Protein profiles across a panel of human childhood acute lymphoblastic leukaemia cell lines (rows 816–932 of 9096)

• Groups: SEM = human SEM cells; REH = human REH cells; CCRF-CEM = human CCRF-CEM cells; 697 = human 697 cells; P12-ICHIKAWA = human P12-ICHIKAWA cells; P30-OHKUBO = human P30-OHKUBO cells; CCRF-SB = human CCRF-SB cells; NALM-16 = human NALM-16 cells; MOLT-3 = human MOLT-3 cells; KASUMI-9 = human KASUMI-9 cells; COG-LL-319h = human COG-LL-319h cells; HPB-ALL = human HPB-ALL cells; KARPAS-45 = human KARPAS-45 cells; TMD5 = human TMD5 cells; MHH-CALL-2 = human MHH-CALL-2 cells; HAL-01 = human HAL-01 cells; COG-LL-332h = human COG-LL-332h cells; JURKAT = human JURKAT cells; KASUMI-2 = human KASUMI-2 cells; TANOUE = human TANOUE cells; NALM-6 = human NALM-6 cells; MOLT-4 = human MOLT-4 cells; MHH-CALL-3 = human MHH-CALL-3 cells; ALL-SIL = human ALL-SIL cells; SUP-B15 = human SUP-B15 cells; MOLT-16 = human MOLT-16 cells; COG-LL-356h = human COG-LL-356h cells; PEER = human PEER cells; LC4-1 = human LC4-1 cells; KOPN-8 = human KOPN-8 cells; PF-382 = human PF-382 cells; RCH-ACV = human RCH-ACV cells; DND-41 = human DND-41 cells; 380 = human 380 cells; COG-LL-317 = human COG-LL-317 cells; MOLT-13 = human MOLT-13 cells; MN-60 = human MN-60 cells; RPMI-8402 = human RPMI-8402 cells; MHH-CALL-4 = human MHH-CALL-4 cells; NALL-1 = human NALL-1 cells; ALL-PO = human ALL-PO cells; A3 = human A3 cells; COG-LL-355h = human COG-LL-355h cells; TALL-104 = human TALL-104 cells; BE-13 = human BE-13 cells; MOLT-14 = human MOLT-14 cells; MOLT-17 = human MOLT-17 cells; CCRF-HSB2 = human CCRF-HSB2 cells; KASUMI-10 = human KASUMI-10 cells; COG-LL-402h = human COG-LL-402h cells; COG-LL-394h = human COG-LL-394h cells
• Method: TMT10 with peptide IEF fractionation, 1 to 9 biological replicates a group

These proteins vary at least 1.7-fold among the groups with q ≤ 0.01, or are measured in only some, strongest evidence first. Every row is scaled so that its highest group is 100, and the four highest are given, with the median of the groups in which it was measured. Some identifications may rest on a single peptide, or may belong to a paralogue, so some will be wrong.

| gene | protein | levels |
| --- | --- | --- |
| FUCA2 | Plasma alpha-L-fucosidase | TALL-104 (100), CCRF-SB (63), COG-LL-356h (54), BE-13 (50), median of 51 (7) |
| PCCB | Propionyl-CoA carboxylase beta chain, mitochondrial | LC4-1 (100), COG-LL-355h (78), NALM-16 (76), TALL-104 (74), median of 51 (49) |
| SH2D2A | SH2 domain-containing protein 2A | TALL-104 (100), MOLT-17 (52), NALM-16 (38), TMD5 (36), median of 51 (16) |
| PYCR1 | Pyrroline-5-carboxylate reductase 1, mitochondrial | TANOUE (100), ALL-PO (94), KARPAS-45 (79), MN-60 (74), median of 51 (41) |
| CLEC14A | C-type lectin domain family 14 member A | 697 (100), NALM-6 (84), HAL-01 (83), ALL-PO (68), median of 51 (17) |
| VPS26C | Vacuolar protein sorting-associated protein 26C | COG-LL-355h (100), TALL-104 (100), DND-41 (96), REH (90), median of 51 (61) |
| SMIM20 | Small integral membrane protein 20 | MN-60 (100), KARPAS-45 (91), NALL-1 (83), ALL-PO (81), median of 51 (59) |
| SSH1 | Protein phosphatase Slingshot homolog 1 | COG-LL-355h (100), CCRF-SB (90), COG-LL-356h (87), COG-LL-394h (70), median of 51 (38) |
| GSTM2 | Glutathione S-transferase Mu 2 | KARPAS-45 (100), RPMI-8402 (93), COG-LL-355h (84), MOLT-3 (75), median of 51 (36) |
| CHST12 | Carbohydrate sulfotransferase 12 | MOLT-13 (100), PF-382 (100), A3 (90), TALL-104 (85), median of 51 (36) |
| ZIC2 | Zinc finger protein ZIC 2 | HAL-01 (100), CCRF-HSB2 (88), SUP-B15 (75), NALM-16 (54), median of 50 (21) |
| LYSMD1 | LysM and putative peptidoglycan-binding domain-containing protein 1 | DND-41 (100), HPB-ALL (92), A3 (83), JURKAT (83), median of 51 (49) |
| RGS14 | Regulator of G-protein signaling 14 | TALL-104 (100), COG-LL-356h (79), CCRF-SB (67), CCRF-HSB2 (67), median of 51 (27) |
| SLC25A13 | Electrogenic aspartate/glutamate antiporter SLC25A13, mitochondrial | MN-60 (100), SEM (92), KASUMI-2 (84), NALM-6 (83), median of 51 (48) |
| SAMD9L | Sterile alpha motif domain-containing protein 9-like | CCRF-SB (100), TALL-104 (97), COG-LL-356h (94), DND-41 (47), median of 51 (24) |
| CAMK2A | calcium/calmodulin dependent protein kinase II alpha | COG-LL-319h (100), KOPN-8 (89), COG-LL-402h (83), MN-60 (72), median of 47 (27) |
| AK1 | Adenylate kinase isoenzyme 1 | KASUMI-2 (100), SUP-B15 (69), RCH-ACV (61), TMD5 (55), median of 51 (10) |
| PACSIN3 | Protein kinase C and casein kinase substrate in neurons protein 3 | NALL-1 (100), 697 (83), NALM-6 (82), KASUMI-2 (76), median of 51 (27) |
| KCTD15 | BTB/POZ domain-containing protein KCTD15 | NALM-16 (100), COG-LL-402h (87), 380 (81), MOLT-14 (73), median of 51 (35) |
| STK17A | Serine/threonine-protein kinase 17A | MOLT-17 (100), JURKAT (68), KARPAS-45 (60), PF-382 (60), median of 51 (24) |
| DPF1 | double PHD fingers 1 | PEER (100), BE-13 (81), A3 (58), REH (58), median of 51 (28) |
| HOPX | Homeodomain-only protein | TALL-104 (100), KASUMI-9 (85), KOPN-8 (61), LC4-1 (55), median of 51 (12) |
| POU2AF1 | POU domain class 2-associating factor 1 | COG-LL-356h (100), MN-60 (93), 380 (89), CCRF-SB (62), median of 51 (23) |
| DPP4 | Dipeptidyl peptidase 4 | TALL-104 (100), ALL-SIL (72), DND-41 (45), COG-LL-332h (43), median of 51 (6) |
| SKAP2 | Src kinase-associated phosphoprotein 2 | ALL-SIL (100), MOLT-13 (67), COG-LL-355h (66), DND-41 (65), median of 51 (9) |
| WDFY3 | WD repeat and FYVE domain-containing protein 3 | COG-LL-355h (100), REH (96), MOLT-13 (80), NALM-16 (78), median of 51 (18) |
| SOS1 | SOS Ras/Rac guanine nucleotide exchange factor 1 | TALL-104 (100), CCRF-HSB2 (47), PEER (29), BE-13 (26), median of 51 (20) |
| CD9 | CD9 molecule | SUP-B15 (100), P30-OHKUBO (88), KASUMI-9 (84), NALM-6 (67), median of 51 (14) |
| PHACTR3 | Phosphatase and actin regulator 3 | RCH-ACV (100), COG-LL-319h (87), KASUMI-2 (62), MHH-CALL-3 (62), median of 46 (8) |
| SIDT1 | SID1 transmembrane family member 1 | COG-LL-355h (100), COG-LL-356h (86), TALL-104 (70), NALM-16 (55), median of 50 (23) |
| CCND2 | G1/S-specific cyclin-D2 | CCRF-SB (100), TALL-104 (90), COG-LL-356h (82), COG-LL-394h (29), median of 44 (8) |
| CROT | Peroxisomal carnitine O-octanoyltransferase | COG-LL-332h (100), MOLT-17 (87), PEER (84), BE-13 (80), median of 51 (39) |
| TPST1 | Protein-tyrosine sulfotransferase 1 | KASUMI-9 (100), P30-OHKUBO (69), LC4-1 (66), NALM-16 (62), median of 51 (21) |
| VWA8 | von Willebrand factor A domain-containing protein 8 | TANOUE (100), MN-60 (98), KASUMI-9 (74), LC4-1 (73), median of 51 (45) |
| IRF2BPL | Probable E3 ubiquitin-protein ligase IRF2BPL | CCRF-HSB2 (100), HPB-ALL (85), MOLT-13 (79), TANOUE (78), median of 51 (41) |
| RAB27A | Ras-related protein Rab-27A | TALL-104 (100), MHH-CALL-2 (53), CCRF-CEM (50), CCRF-SB (49), median of 51 (22) |
| ZNF711 | Zinc finger protein 711 | PF-382 (100), MOLT-3 (95), P12-ICHIKAWA (89), MOLT-4 (85), median of 51 (42) |
| NUDT11 | Diphosphoinositol polyphosphate phosphohydrolase 3-beta | NALM-6 (100), PF-382 (83), 697 (78), 380 (76), median of 51 (21) |
| PDE3B | cGMP-inhibited 3',5'-cyclic phosphodiesterase 3B | TALL-104 (100), KARPAS-45 (88), CCRF-CEM (87), MOLT-17 (75), median of 51 (44) |
| ECE1 | endothelin converting enzyme 1 | RPMI-8402 (100), COG-LL-317 (79), CCRF-CEM (73), P12-ICHIKAWA (71), median of 51 (37) |
| SEMA4D | Semaphorin-4D | MOLT-17 (100), TALL-104 (88), MOLT-14 (86), MOLT-13 (77), median of 51 (31) |
| LRRK1 | Leucine-rich repeat serine/threonine-protein kinase 1 | COG-LL-356h (100), COG-LL-394h (92), MN-60 (90), CCRF-SB (88), median of 51 (38) |
| ARHGAP10 | Rho GTPase-activating protein 10 | COG-LL-356h (100), CCRF-SB (86), KARPAS-45 (61), SUP-B15 (59), median of 51 (30) |
| VASP | Vasodilator-stimulated phosphoprotein | TALL-104 (100), COG-LL-356h (81), CCRF-SB (74), CCRF-HSB2 (48), median of 51 (27) |
| S100A4 | Protein S100-A4 | CCRF-CEM (100), TMD5 (95), SEM (89), MOLT-16 (80), median of 51 (24) |
| CPT1A | Carnitine O-palmitoyltransferase 1, liver isoform | COG-LL-394h (100), TALL-104 (93), MOLT-13 (80), MOLT-14 (78), median of 51 (46) |
| PLXNA1 | Plexin-A1 | ALL-PO (100), JURKAT (61), TALL-104 (56), MOLT-4 (49), median of 51 (35) |
| PLPP1 | Phospholipid phosphatase 1 | MOLT-17 (100), TALL-104 (56), MOLT-16 (46), P12-ICHIKAWA (36), median of 51 (12) |
| MANBA | Beta-mannosidase | COG-LL-355h (100), TMD5 (73), TALL-104 (64), KASUMI-10 (56), median of 51 (25) |
| KANK3 | KN motif and ankyrin repeat domain-containing protein 3 | MHH-CALL-2 (100), MHH-CALL-4 (73), P30-OHKUBO (63), NALM-16 (57), median of 51 (20) |
| CD33 | Myeloid cell surface antigen CD33 | NALL-1 (100), KOPN-8 (89), KASUMI-10 (63), TANOUE (49), median of 50 (8) |
| PRSS21 | Testisin | BE-13 (100), PEER (61), ALL-PO (60), HAL-01 (46), median of 49 (6) |
| TRBC2 | T cell receptor beta constant 2 | COG-LL-317 (100), MOLT-4 (63), HPB-ALL (59), BE-13 (52), median of 51 (13) |
| DTX3 | Probable E3 ubiquitin-protein ligase DTX3 | HPB-ALL (100), BE-13 (95), COG-LL-402h (91), RPMI-8402 (76), median of 51 (17) |
| KBTBD11 | Kelch repeat and BTB domain-containing protein 11 | HAL-01 (100), RCH-ACV (57), COG-LL-402h (39), MOLT-3 (39), median of 51 (24) |
| RDH10 | Retinol dehydrogenase 10 | DND-41 (100), ALL-SIL (67), HPB-ALL (28), TALL-104 (16), median of 51 (7) |
| SLC4A4 | Electrogenic sodium bicarbonate cotransporter 1 | KARPAS-45 (100), MOLT-16 (80), CCRF-HSB2 (62), TALL-104 (60), median of 51 (14) |
| FHL3 | Four and a half LIM domains protein 3 | NALL-1 (100), ALL-PO (99), RCH-ACV (90), HAL-01 (86), median of 51 (46) |
| HSPH1 | heat shock protein family H (Hsp110) member 1 | ALL-SIL (100), TANOUE (20), MOLT-17 (19), SEM (18), median of 51 (9) |
| MACC1 | Metastasis-associated in colon cancer protein 1 | CCRF-SB (100), COG-LL-356h (86), TANOUE (57), MOLT-13 (39), median of 45 (11) |
| RAP1GAP | RAP1 GTPase activating protein | P12-ICHIKAWA (100), COG-LL-317 (79), MOLT-17 (61), MOLT-13 (53), median of 50 (13) |
| GRAMD2B | GRAM domain containing 2B | CCRF-SB (100), COG-LL-317 (96), COG-LL-356h (81), MOLT-13 (61), median of 49 (15) |
| CCDC186 | Coiled-coil domain-containing protein 186 | SUP-B15 (100), COG-LL-319h (77), TALL-104 (76), COG-LL-402h (76), median of 51 (55) |
| RUNX2 | Runt-related transcription factor 2 | ALL-PO (100), KOPN-8 (99), SEM (61), KASUMI-10 (59), median of 51 (18) |
| EHD1 | EH domain-containing protein 1 | TALL-104 (100), MN-60 (95), 380 (86), CCRF-SB (83), median of 51 (38) |
| AHNAK | Neuroblast differentiation-associated protein AHNAK | TALL-104 (100), ALL-SIL (83), CCRF-SB (45), A3 (43), median of 51 (8) |
| SYNJ2 | Synaptojanin-2 | TALL-104 (100), CCRF-HSB2 (96), RPMI-8402 (80), ALL-SIL (78), median of 51 (44) |
| ANTXR2 | Anthrax toxin receptor 2 | TALL-104 (100), 697 (76), PEER (75), SUP-B15 (75), median of 51 (23) |
| IFT172 | Intraflagellar transport protein 172 homolog | COG-LL-402h (100), MOLT-14 (99), 380 (96), RPMI-8402 (95), median of 51 (65) |
| AACS | Acetoacetyl-CoA synthetase | TANOUE (100), CCRF-SB (87), COG-LL-356h (84), TALL-104 (83), median of 51 (31) |
| ARHGAP32 | Rho GTPase-activating protein 32 | KASUMI-9 (100), COG-LL-317 (80), P30-OHKUBO (73), COG-LL-355h (70), median of 51 (30) |
| SCD | Stearoyl-CoA desaturase | MOLT-16 (100), P12-ICHIKAWA (89), CCRF-HSB2 (78), RPMI-8402 (73), median of 51 (29) |
| DDX3Y | DEAD-box helicase 3 Y-linked | COG-LL-356h (100), DND-41 (84), CCRF-SB (82), 697 (79), median of 43 (10) |
| HELB | DNA helicase B | TALL-104 (100), SEM (81), MOLT-16 (72), MOLT-17 (71), median of 51 (46) |
| AGA | N(4)-(beta-N-acetylglucosaminyl)-L-asparaginase | TALL-104 (100), COG-LL-394h (55), KASUMI-10 (53), TMD5 (49), median of 51 (22) |
| NLRP3 | NLR family pyrin domain containing 3 | SEM (100), KASUMI-10 (92), COG-LL-319h (82), MHH-CALL-3 (71), median of 51 (24) |
| CARMIL1 | F-actin-uncapping protein LRRC16A | COG-LL-356h (100), CCRF-SB (92), TALL-104 (82), TANOUE (51), median of 51 (17) |
| BSPRY | B box and SPRY domain-containing protein | TMD5 (100), COG-LL-394h (63), MHH-CALL-4 (56), MHH-CALL-3 (55), median of 51 (14) |
| AFDN | Afadin | KASUMI-10 (100), HAL-01 (67), KASUMI-2 (62), MHH-CALL-3 (55), median of 51 (29) |
| NEK3 | NIMA related kinase 3 | HPB-ALL (100), PEER (92), HAL-01 (91), MN-60 (87), median of 51 (27) |
| LGALS9 | Galectin-9 | CCRF-SB (100), COG-LL-355h (79), MHH-CALL-3 (79), KASUMI-10 (75), median of 51 (37) |
| GIMAP2 | GTPase IMAP family member 2 | P12-ICHIKAWA (100), MOLT-13 (95), COG-LL-394h (91), RPMI-8402 (90), median of 51 (44) |
| GSTK1 | Glutathione S-transferase kappa 1 | TALL-104 (100), TANOUE (83), PEER (65), KASUMI-10 (62), median of 51 (38) |
| TRAF3IP2 | E3 ubiquitin ligase TRAF3IP2 | RCH-ACV (100), NALM-6 (99), SUP-B15 (89), HAL-01 (77), median of 51 (36) |
| KIAA0040 | Uncharacterized protein KIAA0040 | MN-60 (100), MHH-CALL-3 (89), NALM-16 (79), COG-LL-319h (77), median of 51 (27) |
| PTGFRN | Prostaglandin F2 receptor negative regulator | 697 (100), RCH-ACV (79), KASUMI-2 (74), COG-LL-402h (62), median of 51 (13) |
| LYL1 | Protein lyl-1 | PEER (100), NALL-1 (98), BE-13 (97), COG-LL-355h (96), median of 51 (44) |
| ZNF462 | Zinc finger protein 462 | SUP-B15 (100), NALM-16 (80), CCRF-CEM (73), MOLT-16 (68), median of 51 (17) |
| ARHGAP30 | Rho GTPase-activating protein 30 | TALL-104 (100), CCRF-HSB2 (64), COG-LL-356h (56), CCRF-CEM (52), median of 51 (37) |
| GSDME | Gasdermin-E | COG-LL-402h (100), CCRF-SB (86), KOPN-8 (81), COG-LL-356h (73), median of 51 (12) |
| CACHD1 | cache domain containing 1 | RCH-ACV (100), 697 (85), KASUMI-2 (68), NALM-6 (46), median of 51 (18) |
| TGFB1 | Transforming growth factor beta-1 proprotein | TALL-104 (100), CCRF-SB (53), SEM (48), COG-LL-317 (44), median of 51 (24) |
| SARM1 | NAD(+) hydrolase SARM1 | NALM-16 (100), MOLT-13 (80), MHH-CALL-2 (80), MOLT-14 (72), median of 51 (27) |
| SUCLG2 | Succinate--CoA ligase [GDP-forming] subunit beta, mitochondrial | TALL-104 (100), KASUMI-10 (87), COG-LL-356h (74), MN-60 (70), median of 51 (48) |
| PCTP | Phosphatidylcholine transfer protein | KASUMI-10 (100), COG-LL-355h (81), CCRF-CEM (64), TALL-104 (60), median of 51 (36) |
| NT5DC3 | 5'-nucleotidase domain-containing protein 3 | 697 (100), ALL-PO (78), LC4-1 (54), HAL-01 (54), median of 51 (32) |
| SLC3A2 | solute carrier family 3 member 2 | TANOUE (100), MN-60 (72), SUP-B15 (68), NALM-6 (48), median of 49 (23) |
| ACAP1 | Arf-GAP with coiled-coil, ANK repeat and PH domain-containing protein 1 | TALL-104 (100), PEER (53), COG-LL-332h (51), JURKAT (50), median of 51 (26) |
| ETV5 | ETS translocation variant 5 | NALL-1 (100), COG-LL-355h (51), SUP-B15 (49), MHH-CALL-2 (46), median of 47 (15) |
| RPS6KA3 | Ribosomal protein S6 kinase alpha-3 | TALL-104 (100), KASUMI-10 (72), TANOUE (70), MOLT-13 (67), median of 51 (41) |
| HLX | H2.0-like homeobox protein | SUP-B15 (100), MHH-CALL-3 (79), KASUMI-10 (60), RCH-ACV (55), median of 49 (21) |
| TNFAIP2 | Tumor necrosis factor alpha-induced protein 2 | CCRF-SB (100), COG-LL-356h (72), PF-382 (70), BE-13 (40), median of 51 (12) |
| ARID3A | AT-rich interactive domain-containing protein 3A | TANOUE (100), ALL-SIL (93), CCRF-SB (87), COG-LL-356h (75), median of 51 (35) |
| GANC | Neutral alpha-glucosidase C | COG-LL-402h (100), COG-LL-355h (73), SUP-B15 (71), CCRF-SB (60), median of 51 (29) |
| IFIT1 | Antiviral innate immune response effector IFIT1 | COG-LL-356h (100), CCRF-SB (61), COG-LL-355h (26), NALM-6 (22), median of 51 (8) |
| SMIM24 | Small integral membrane protein 24 | MOLT-13 (100), BE-13 (86), MOLT-14 (76), RPMI-8402 (69), median of 51 (26) |
| ELAPOR2 | Endosome/lysosome-associated apoptosis and autophagy regulator family member 2 | SEM (100), MHH-CALL-3 (88), COG-LL-394h (59), RCH-ACV (46), median of 51 (23) |
| THEMIS2 | Protein THEMIS2 | CCRF-SB (100), COG-LL-356h (81), COG-LL-355h (63), KASUMI-10 (46), median of 51 (14) |
| SALL2 | spalt like transcription factor 2 | KARPAS-45 (100), RCH-ACV (83), MOLT-14 (77), A3 (73), median of 51 (25) |
| EPS8 | Epidermal growth factor receptor kinase substrate 8 | CCRF-SB (100), ALL-PO (52), COG-LL-356h (48), SEM (48), median of 51 (13) |
| ZFP82 | Zinc finger protein 82 homolog | LC4-1 (100), P30-OHKUBO (98), 697 (97), P12-ICHIKAWA (95), median of 51 (69) |
| SLC9A9 | Sodium/hydrogen exchanger 9 | COG-LL-394h (100), COG-LL-355h (44), COG-LL-356h (37), SUP-B15 (32), median of 51 (11) |
| ITGB1 | Integrin beta-1 | TALL-104 (100), BE-13 (89), PEER (79), SUP-B15 (67), median of 51 (34) |
| GALNT1 | Polypeptide N-acetylgalactosaminyltransferase 1 | MHH-CALL-4 (100), KASUMI-10 (83), MHH-CALL-2 (70), SUP-B15 (68), median of 51 (40) |
| ARMC9 | armadillo repeat containing 9 | JURKAT (100), A3 (97), CCRF-SB (96), COG-LL-356h (85), median of 51 (39) |
| PLD4 | 5'-3' exonuclease PLD4 | KASUMI-10 (100), KASUMI-9 (77), COG-LL-355h (72), COG-LL-402h (70), median of 51 (17) |
| SPATS2L | SPATS2-like protein | MHH-CALL-4 (100), KASUMI-10 (65), NALM-16 (55), SUP-B15 (45), median of 48 (10) |